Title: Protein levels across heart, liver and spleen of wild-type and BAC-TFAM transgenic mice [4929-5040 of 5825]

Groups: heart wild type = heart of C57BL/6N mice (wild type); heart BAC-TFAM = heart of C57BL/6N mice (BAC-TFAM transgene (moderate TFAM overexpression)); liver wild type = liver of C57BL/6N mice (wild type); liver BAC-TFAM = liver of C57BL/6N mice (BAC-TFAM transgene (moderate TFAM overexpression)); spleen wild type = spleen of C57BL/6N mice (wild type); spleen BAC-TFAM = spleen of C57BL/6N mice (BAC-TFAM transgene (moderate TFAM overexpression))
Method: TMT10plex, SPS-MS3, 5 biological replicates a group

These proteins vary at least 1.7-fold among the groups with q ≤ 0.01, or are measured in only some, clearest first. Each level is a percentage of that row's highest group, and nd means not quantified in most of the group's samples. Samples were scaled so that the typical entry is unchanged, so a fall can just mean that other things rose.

Proc (Vitamin K-dependent protein C): heart wild type = 32, heart BAC-TFAM = 27, liver wild type = 92, liver BAC-TFAM = 100, spleen wild type = 28, spleen BAC-TFAM = 22; Gdi1 (Rab GDP dissociation inhibitor alpha): heart wild type = 91, heart BAC-TFAM = 100, liver wild type = 48, liver BAC-TFAM = 59, spleen wild type = 92, spleen BAC-TFAM = 91; Rpl23 (Large ribosomal subunit protein uL14): heart wild type = 51, heart BAC-TFAM = 48, liver wild type = 100, liver BAC-TFAM = 77, spleen wild type = 46, spleen BAC-TFAM = 44; Vta1 (Vacuolar protein sorting-associated protein VTA1 homolog): heart wild type = 100, heart BAC-TFAM = 99, liver wild type = 53, liver BAC-TFAM = 50, spleen wild type = 98, spleen BAC-TFAM = 95; Arl8b (ADP-ribosylation factor-like protein 8B): heart wild type = 100, heart BAC-TFAM = 85, liver wild type = 43, liver BAC-TFAM = 39, spleen wild type = 64, spleen BAC-TFAM = 63; Cct5 (T-complex protein 1 subunit epsilon): heart wild type = 86, heart BAC-TFAM = 84, liver wild type = 97, liver BAC-TFAM = 100, spleen wild type = 55, spleen BAC-TFAM = 56; Heatr6 (HEAT repeat-containing protein 6): heart wild type = nd, heart BAC-TFAM = nd, liver wild type = 36, liver BAC-TFAM = 44, spleen wild type = 91, spleen BAC-TFAM = 100; Sema4b (Semaphorin-4B): heart wild type = 43, heart BAC-TFAM = 46, liver wild type = nd, liver BAC-TFAM = nd, spleen wild type = 85, spleen BAC-TFAM = 100; Xpo7 (Exportin-7): heart wild type = nd, heart BAC-TFAM = nd, liver wild type = 37, liver BAC-TFAM = 40, spleen wild type = 100, spleen BAC-TFAM = 89; Snrpg (Small nuclear ribonucleoprotein G): heart wild type = 67, heart BAC-TFAM = 67, liver wild type = 89, liver BAC-TFAM = 100, spleen wild type = 43, spleen BAC-TFAM = 44; Sat2 (Thialysine N-epsilon-acetyltransferase): heart wild type = nd, heart BAC-TFAM = nd, liver wild type = 86, liver BAC-TFAM = 100, spleen wild type = 36, spleen BAC-TFAM = 38; Rps20 (Small ribosomal subunit protein uS10): heart wild type = 100, heart BAC-TFAM = 82, liver wild type = 41, liver BAC-TFAM = 31, spleen wild type = 39, spleen BAC-TFAM = 30; Kctd10 (BTB/POZ domain-containing adapter for CUL3-mediated RhoA degradation protein 3): heart wild type = 57, heart BAC-TFAM = 59, liver wild type = 41, liver BAC-TFAM = 47, spleen wild type = 90, spleen BAC-TFAM = 100; Abhd16a (Phosphatidylserine lipase ABHD16A): heart wild type = 72, heart BAC-TFAM = 94, liver wild type = 85, liver BAC-TFAM = 100, spleen wild type = 36, spleen BAC-TFAM = 41; Arf5 (ADP-ribosylation factor 5): heart wild type = 27, heart BAC-TFAM = 35, liver wild type = 93, liver BAC-TFAM = 100, spleen wild type = 36, spleen BAC-TFAM = 43; Rars1 (Arginine--tRNA ligase, cytoplasmic): heart wild type = 70, heart BAC-TFAM = 68, liver wild type = 98, liver BAC-TFAM = 100, spleen wild type = 46, spleen BAC-TFAM = 45; Axin1 (Axin-1): heart wild type = 37, heart BAC-TFAM = 30, liver wild type = nd, liver BAC-TFAM = nd, spleen wild type = 100, spleen BAC-TFAM = 93; Polr2j (DNA-directed RNA polymerase II subunit RPB11): heart wild type = 80, heart BAC-TFAM = 100, liver wild type = 37, liver BAC-TFAM = 43, spleen wild type = 16, spleen BAC-TFAM = 22; Sirt2 (NAD-dependent protein deacetylase sirtuin-2): heart wild type = 82, heart BAC-TFAM = 100, liver wild type = 58, liver BAC-TFAM = 63, spleen wild type = 46, spleen BAC-TFAM = 50; Nln (Neurolysin, mitochondrial): heart wild type = 50, heart BAC-TFAM = 59, liver wild type = 100, liver BAC-TFAM = 100, spleen wild type = 59, spleen BAC-TFAM = 58; Ubap1 (Ubiquitin-associated protein 1): heart wild type = 99, heart BAC-TFAM = 100, liver wild type = 28, liver BAC-TFAM = 29, spleen wild type = 30, spleen BAC-TFAM = 45; Abcf1 (ATP-binding cassette sub-family F member 1): heart wild type = 54, heart BAC-TFAM = 59, liver wild type = 66, liver BAC-TFAM = 64, spleen wild type = 99, spleen BAC-TFAM = 100; Mtor (Serine/threonine-protein kinase mTOR): heart wild type = 97, heart BAC-TFAM = 100, liver wild type = 65, liver BAC-TFAM = 80, spleen wild type = 32, spleen BAC-TFAM = 33; Sos1 (Son of sevenless homolog 1): heart wild type = nd, heart BAC-TFAM = nd, liver wild type = 51, liver BAC-TFAM = 48, spleen wild type = 98, spleen BAC-TFAM = 100.
Pcdh7 (Protocadherin 7): heart wild type = 100, heart BAC-TFAM = 91, liver wild type = nd, liver BAC-TFAM = nd, spleen wild type = 44, spleen BAC-TFAM = 44; Ppp1cc (Serine/threonine-protein phosphatase PP1-gamma catalytic subunit): heart wild type = 55, heart BAC-TFAM = 69, liver wild type = 36, liver BAC-TFAM = 38, spleen wild type = 100, spleen BAC-TFAM = 96; Tomm34 (Mitochondrial import receptor subunit TOM34): heart wild type = 96, heart BAC-TFAM = 96, liver wild type = 51, liver BAC-TFAM = 48, spleen wild type = 100, spleen BAC-TFAM = 98; Fam13a (Protein FAM13A): heart wild type = 40, heart BAC-TFAM = 38, liver wild type = 67, liver BAC-TFAM = 100, spleen wild type = nd, spleen BAC-TFAM = nd; Ubl4a (Ubiquitin-like protein 4A): heart wild type = 100, heart BAC-TFAM = 100, liver wild type = 74, liver BAC-TFAM = 70, spleen wild type = 59, spleen BAC-TFAM = 54; Gart (Trifunctional purine biosynthetic protein adenosine-3): heart wild type = 100, heart BAC-TFAM = 91, liver wild type = 53, liver BAC-TFAM = 55, spleen wild type = 74, spleen BAC-TFAM = 70; Rpl27a (Large ribosomal subunit protein uL15): heart wild type = 44, heart BAC-TFAM = 51, liver wild type = 100, liver BAC-TFAM = 92, spleen wild type = 83, spleen BAC-TFAM = 74; Cul2 (Cullin-2): heart wild type = 59, heart BAC-TFAM = 65, liver wild type = 100, liver BAC-TFAM = 91, spleen wild type = 56, spleen BAC-TFAM = 51; Slain1 (SLAIN motif-containing protein 1): heart wild type = 91, heart BAC-TFAM = 100, liver wild type = 34, liver BAC-TFAM = 39, spleen wild type = 51, spleen BAC-TFAM = 56; Cops5 (COP9 signalosome complex subunit 5): heart wild type = 89, heart BAC-TFAM = 100, liver wild type = 57, liver BAC-TFAM = 62, spleen wild type = 48, spleen BAC-TFAM = 40; St6gal1 (Beta-galactoside alpha-2,6-sialyltransferase 1): heart wild type = nd, heart BAC-TFAM = nd, liver wild type = 41, liver BAC-TFAM = 43, spleen wild type = 95, spleen BAC-TFAM = 100; Mib2 (E3 ubiquitin-protein ligase MIB2): heart wild type = 100, heart BAC-TFAM = 39, liver wild type = nd, liver BAC-TFAM = nd, spleen wild type = 19, spleen BAC-TFAM = 22; Mtch2 (Mitochondrial carrier homolog 2): heart wild type = 62, heart BAC-TFAM = 100, liver wild type = 75, liver BAC-TFAM = 72, spleen wild type = 26, spleen BAC-TFAM = 25; Tmem109 (Voltage-gated monoatomic cation channel TMEM109): heart wild type = 76, heart BAC-TFAM = 100, liver wild type = 43, liver BAC-TFAM = 41, spleen wild type = 62, spleen BAC-TFAM = 47; Lsm6 (U6 snRNA-associated Sm-like protein LSm6): heart wild type = 100, heart BAC-TFAM = 100, liver wild type = 64, liver BAC-TFAM = 70, spleen wild type = 56, spleen BAC-TFAM = 52; Lta4h (Leukotriene A-4 hydrolase): heart wild type = 46, heart BAC-TFAM = 49, liver wild type = 59, liver BAC-TFAM = 67, spleen wild type = 100, spleen BAC-TFAM = 94; Med15 (Mediator of RNA polymerase II transcription subunit 15): heart wild type = 49, heart BAC-TFAM = 48, liver wild type = 100, liver BAC-TFAM = 91, spleen wild type = 91, spleen BAC-TFAM = 91; Foxo3 (Forkhead box protein O3): heart wild type = 100, heart BAC-TFAM = 97, liver wild type = 57, liver BAC-TFAM = 53, spleen wild type = 52, spleen BAC-TFAM = 39; Polr1f (DNA-directed RNA polymerase I subunit RPA43): heart wild type = nd, heart BAC-TFAM = nd, liver wild type = 49, liver BAC-TFAM = 50, spleen wild type = 100, spleen BAC-TFAM = 98; Tnks1bp1 (182 kDa tankyrase-1-binding protein): heart wild type = 89, heart BAC-TFAM = 85, liver wild type = 100, liver BAC-TFAM = 92, spleen wild type = 49, spleen BAC-TFAM = 49; Ccnk (Cyclin-K): heart wild type = nd, heart BAC-TFAM = nd, liver wild type = 39, liver BAC-TFAM = 41, spleen wild type = 96, spleen BAC-TFAM = 100; Hat1 (Histone acetyltransferase type B catalytic subunit): heart wild type = 46, heart BAC-TFAM = 43, liver wild type = 79, liver BAC-TFAM = 100, spleen wild type = 51, spleen BAC-TFAM = 46; Sec22b (Vesicle-trafficking protein SEC22b): heart wild type = 47, heart BAC-TFAM = 50, liver wild type = 100, liver BAC-TFAM = 98, spleen wild type = 74, spleen BAC-TFAM = 88; Mpig6b (Megakaryocyte and platelet inhibitory receptor G6b): heart wild type = 29, heart BAC-TFAM = 34, liver wild type = nd, liver BAC-TFAM = nd, spleen wild type = 83, spleen BAC-TFAM = 100.
Wdr26 (WD repeat-containing protein 26): heart wild type = 46, heart BAC-TFAM = 52, liver wild type = 98, liver BAC-TFAM = 100, spleen wild type = 74, spleen BAC-TFAM = 59; Trmt6 (tRNA (adenine(58)-N(1))-methyltransferase non-catalytic subunit TRM6): heart wild type = nd, heart BAC-TFAM = nd, liver wild type = 39, liver BAC-TFAM = 42, spleen wild type = 100, spleen BAC-TFAM = 100; Vars2 (Valine--tRNA ligase, mitochondrial): heart wild type = 39, heart BAC-TFAM = 45, liver wild type = 100, liver BAC-TFAM = 98, spleen wild type = 52, spleen BAC-TFAM = 68; Tubb2a (Tubulin beta-2A chain): heart wild type = 34, heart BAC-TFAM = 39, liver wild type = 80, liver BAC-TFAM = 100, spleen wild type = 57, spleen BAC-TFAM = 57; Brox (BRO1 domain-containing protein BROX): heart wild type = 68, heart BAC-TFAM = 100, liver wild type = 61, liver BAC-TFAM = 62, spleen wild type = 26, spleen BAC-TFAM = 27; Vps4b (Vacuolar protein sorting-associated protein 4B): heart wild type = 50, heart BAC-TFAM = 56, liver wild type = 57, liver BAC-TFAM = 54, spleen wild type = 92, spleen BAC-TFAM = 100; Fkbp1a (Peptidyl-prolyl cis-trans isomerase FKBP1A): heart wild type = 90, heart BAC-TFAM = 100, liver wild type = 47, liver BAC-TFAM = 52, spleen wild type = 39, spleen BAC-TFAM = 50; Tor1a (Torsin-1A): heart wild type = nd, heart BAC-TFAM = nd, liver wild type = 39, liver BAC-TFAM = 52, spleen wild type = 89, spleen BAC-TFAM = 100; Wtip (Wilms tumor protein 1-interacting protein): heart wild type = 97, heart BAC-TFAM = 100, liver wild type = 15, liver BAC-TFAM = 16, spleen wild type = nd, spleen BAC-TFAM = nd; Use1 (Vesicle transport protein USE1): heart wild type = 43, heart BAC-TFAM = 36, liver wild type = 100, liver BAC-TFAM = 97, spleen wild type = 65, spleen BAC-TFAM = 65; Eif4h (Eukaryotic translation initiation factor 4H): heart wild type = 50, heart BAC-TFAM = 55, liver wild type = 100, liver BAC-TFAM = 100, spleen wild type = 60, spleen BAC-TFAM = 59; Sars1 (Serine--tRNA ligase, cytoplasmic): heart wild type = 64, heart BAC-TFAM = 68, liver wild type = 100, liver BAC-TFAM = 86, spleen wild type = 58, spleen BAC-TFAM = 56; Arrb2 (Beta-arrestin-2): heart wild type = nd, heart BAC-TFAM = nd, liver wild type = 44, liver BAC-TFAM = 51, spleen wild type = 100, spleen BAC-TFAM = 93; Arpin (Arpin): heart wild type = 100, heart BAC-TFAM = 97, liver wild type = 79, liver BAC-TFAM = 68, spleen wild type = 55, spleen BAC-TFAM = 50; Rgs3 (Regulator of G-protein signaling 3): heart wild type = 50, heart BAC-TFAM = 51, liver wild type = nd, liver BAC-TFAM = nd, spleen wild type = 94, spleen BAC-TFAM = 100; Dcaf8 (DDB1- and CUL4-associated factor 8): heart wild type = 48, heart BAC-TFAM = 54, liver wild type = 92, liver BAC-TFAM = 100, spleen wild type = 73, spleen BAC-TFAM = 76; Vamp3 (Vesicle-associated membrane protein 3): heart wild type = 100, heart BAC-TFAM = 97, liver wild type = 34, liver BAC-TFAM = 49, spleen wild type = 68, spleen BAC-TFAM = 62; Wdr13 (WD repeat-containing protein 13): heart wild type = 73, heart BAC-TFAM = 76, liver wild type = 100, liver BAC-TFAM = 84, spleen wild type = 48, spleen BAC-TFAM = 50; Cdc42bpa (Serine/threonine-protein kinase MRCK alpha): heart wild type = 42, heart BAC-TFAM = 46, liver wild type = 98, liver BAC-TFAM = 100, spleen wild type = 50, spleen BAC-TFAM = 49; Bcap29 (B-cell receptor-associated protein 29): heart wild type = 95, heart BAC-TFAM = 100, liver wild type = 43, liver BAC-TFAM = 40, spleen wild type = 46, spleen BAC-TFAM = 50; Pfdn4 (Prefoldin subunit 4): heart wild type = 95, heart BAC-TFAM = 100, liver wild type = 49, liver BAC-TFAM = 48, spleen wild type = 72, spleen BAC-TFAM = 75; Cttn (Src substrate cortactin): heart wild type = 78, heart BAC-TFAM = 59, liver wild type = 100, liver BAC-TFAM = 88, spleen wild type = 43, spleen BAC-TFAM = 43; Igkv12-44 (Immunoglobulin kappa variable 12-44): heart wild type = 53, heart BAC-TFAM = 42, liver wild type = 33, liver BAC-TFAM = 48, spleen wild type = 100, spleen BAC-TFAM = 99; Lrrc57 (Leucine-rich repeat-containing protein 57): heart wild type = 58, heart BAC-TFAM = 60, liver wild type = 54, liver BAC-TFAM = 53, spleen wild type = 91, spleen BAC-TFAM = 100.
Lats1 (Serine/threonine-protein kinase LATS1): heart wild type = nd, heart BAC-TFAM = nd, liver wild type = 19, liver BAC-TFAM = 21, spleen wild type = 70, spleen BAC-TFAM = 100; Ppp1r1b (Protein phosphatase 1 regulatory subunit 1B): heart wild type = 100, heart BAC-TFAM = 92, liver wild type = 34, liver BAC-TFAM = 32, spleen wild type = nd, spleen BAC-TFAM = nd; Exoc7 (Exocyst complex component 7): heart wild type = 46, heart BAC-TFAM = 60, liver wild type = 100, liver BAC-TFAM = 100, spleen wild type = 84, spleen BAC-TFAM = 85; Lgals3 (Galectin-3): heart wild type = 100, heart BAC-TFAM = 74, liver wild type = 40, liver BAC-TFAM = 45, spleen wild type = 94, spleen BAC-TFAM = 90; Cadm1 (Cell adhesion molecule 1): heart wild type = nd, heart BAC-TFAM = nd, liver wild type = 43, liver BAC-TFAM = 44, spleen wild type = 100, spleen BAC-TFAM = 91; Dmxl1 (DmX-like protein 1): heart wild type = 99, heart BAC-TFAM = 100, liver wild type = 43, liver BAC-TFAM = 40, spleen wild type = 71, spleen BAC-TFAM = 73; Rplp0 (Large ribosomal subunit protein uL10): heart wild type = 43, heart BAC-TFAM = 47, liver wild type = 93, liver BAC-TFAM = 100, spleen wild type = 35, spleen BAC-TFAM = 35; Cul5 (Cullin-5): heart wild type = 85, heart BAC-TFAM = 100, liver wild type = 41, liver BAC-TFAM = 42, spleen wild type = 48, spleen BAC-TFAM = 50; Lims1 (LIM and senescent cell antigen-like-containing domain protein 1): heart wild type = 100, heart BAC-TFAM = 64, liver wild type = 40, liver BAC-TFAM = 41, spleen wild type = 83, spleen BAC-TFAM = 98; Rps2 (Small ribosomal subunit protein uS5): heart wild type = 71, heart BAC-TFAM = 96, liver wild type = 91, liver BAC-TFAM = 100, spleen wild type = 37, spleen BAC-TFAM = 38; Asap2 (Arf-GAP with SH3 domain, ANK repeat and PH domain-containing protein 2): heart wild type = 41, heart BAC-TFAM = 46, liver wild type = 100, liver BAC-TFAM = 94, spleen wild type = 37, spleen BAC-TFAM = 39; Abcf2 (ATP-binding cassette sub-family F member 2): heart wild type = 71, heart BAC-TFAM = 85, liver wild type = 52, liver BAC-TFAM = 50, spleen wild type = 100, spleen BAC-TFAM = 99; Uba6 (Ubiquitin-like modifier-activating enzyme 6): heart wild type = 47, heart BAC-TFAM = 59, liver wild type = 37, liver BAC-TFAM = 47, spleen wild type = 96, spleen BAC-TFAM = 100; Cherp (Calcium homeostasis endoplasmic reticulum protein): heart wild type = 53, heart BAC-TFAM = 56, liver wild type = 100, liver BAC-TFAM = 95, spleen wild type = 55, spleen BAC-TFAM = 63; Sh3bp5 (SH3 domain-binding protein 5): heart wild type = nd, heart BAC-TFAM = nd, liver wild type = 40, liver BAC-TFAM = 42, spleen wild type = 97, spleen BAC-TFAM = 100; Nifk (MKI67 FHA domain-interacting nucleolar phosphoprotein): heart wild type = 61, heart BAC-TFAM = 55, liver wild type = 53, liver BAC-TFAM = 53, spleen wild type = 100, spleen BAC-TFAM = 96; Morf4l1 (Mortality factor 4-like protein 1): heart wild type = 77, heart BAC-TFAM = 75, liver wild type = 54, liver BAC-TFAM = 52, spleen wild type = 93, spleen BAC-TFAM = 100; 1600014C10Rik (Protein C19orf12 homolog): heart wild type = 74, heart BAC-TFAM = 90, liver wild type = 97, liver BAC-TFAM = 100, spleen wild type = 46, spleen BAC-TFAM = 48; Nsf (Vesicle-fusing ATPase): heart wild type = 78, heart BAC-TFAM = 84, liver wild type = 55, liver BAC-TFAM = 63, spleen wild type = 96, spleen BAC-TFAM = 100; Nudt2 (Bis(5'-nucleosyl)-tetraphosphatase [asymmetrical]): heart wild type = 93, heart BAC-TFAM = 71, liver wild type = 76, liver BAC-TFAM = 100, spleen wild type = 44, spleen BAC-TFAM = 46; Qrich1 (Transcriptional regulator QRICH1): heart wild type = 84, heart BAC-TFAM = 78, liver wild type = 40, liver BAC-TFAM = 41, spleen wild type = 100, spleen BAC-TFAM = 86; Rsl24d1 (Probable ribosome biogenesis protein RLP24): heart wild type = 34, heart BAC-TFAM = 36, liver wild type = 100, liver BAC-TFAM = 79, spleen wild type = 55, spleen BAC-TFAM = 50; Psma6 (Proteasome subunit alpha type-6): heart wild type = 57, heart BAC-TFAM = 36, liver wild type = 100, liver BAC-TFAM = 90, spleen wild type = 39, spleen BAC-TFAM = 34; Cln5 (Bis(monoacylglycero)phosphate synthase CLN5): heart wild type = nd, heart BAC-TFAM = nd, liver wild type = 97, liver BAC-TFAM = 100, spleen wild type = 46, spleen BAC-TFAM = 44.
Atad2b (ATPase family, AAA domain containing 2B): heart wild type = nd, heart BAC-TFAM = nd, liver wild type = 54, liver BAC-TFAM = 56, spleen wild type = 100, spleen BAC-TFAM = 97; Smoc2 (SPARC-related modular calcium-binding protein 2): heart wild type = 100, heart BAC-TFAM = 93, liver wild type = nd, liver BAC-TFAM = nd, spleen wild type = 56, spleen BAC-TFAM = 46; Sumf2 (Inactive C-alpha-formylglycine-generating enzyme 2): heart wild type = nd, heart BAC-TFAM = nd, liver wild type = 100, liver BAC-TFAM = 100, spleen wild type = 46, spleen BAC-TFAM = 53; Eapp (E2F-associated phosphoprotein): heart wild type = 50, heart BAC-TFAM = 44, liver wild type = 57, liver BAC-TFAM = 57, spleen wild type = 96, spleen BAC-TFAM = 100; Ncl (Nucleolin): heart wild type = 98, heart BAC-TFAM = 100, liver wild type = 63, liver BAC-TFAM = 57, spleen wild type = 94, spleen BAC-TFAM = 92; Ubap2 (Ubiquitin-associated protein 2): heart wild type = 100, heart BAC-TFAM = 92, liver wild type = 78, liver BAC-TFAM = 78, spleen wild type = 61, spleen BAC-TFAM = 48; Serpinb2 (Plasminogen activator inhibitor 2, macrophage): heart wild type = 35, heart BAC-TFAM = 46, liver wild type = nd, liver BAC-TFAM = nd, spleen wild type = 91, spleen BAC-TFAM = 100; Pef1 (Peflin): heart wild type = 70, heart BAC-TFAM = 81, liver wild type = 88, liver BAC-TFAM = 100, spleen wild type = 42, spleen BAC-TFAM = 40; Vps13b (Intermembrane lipid transfer protein VPS13B): heart wild type = nd, heart BAC-TFAM = nd, liver wild type = 22, liver BAC-TFAM = 26, spleen wild type = 99, spleen BAC-TFAM = 100; Lypla2 (Acyl-protein thioesterase 2): heart wild type = 66, heart BAC-TFAM = 59, liver wild type = 48, liver BAC-TFAM = 54, spleen wild type = 100, spleen BAC-TFAM = 94; Erp44 (Endoplasmic reticulum resident protein 44): heart wild type = 50, heart BAC-TFAM = 42, liver wild type = 96, liver BAC-TFAM = 100, spleen wild type = 61, spleen BAC-TFAM = 63; Nefl (Neurofilament light polypeptide): heart wild type = 100, heart BAC-TFAM = 96, liver wild type = nd, liver BAC-TFAM = nd, spleen wild type = 39, spleen BAC-TFAM = 30; Spcs2 (Signal peptidase complex subunit 2): heart wild type = 47, heart BAC-TFAM = 40, liver wild type = 92, liver BAC-TFAM = 100, spleen wild type = 64, spleen BAC-TFAM = 59; Hnrnpu (Heterogeneous nuclear ribonucleoprotein U): heart wild type = 52, heart BAC-TFAM = 50, liver wild type = 55, liver BAC-TFAM = 55, spleen wild type = 91, spleen BAC-TFAM = 100; Ighg2b (Immunoglobulin heavy constant gamma 2B): heart wild type = 54, heart BAC-TFAM = 61, liver wild type = 83, liver BAC-TFAM = 100, spleen wild type = 35, spleen BAC-TFAM = 34; Metap2 (Methionine aminopeptidase 2): heart wild type = 97, heart BAC-TFAM = 100, liver wild type = 66, liver BAC-TFAM = 66, spleen wild type = 42, spleen BAC-TFAM = 43.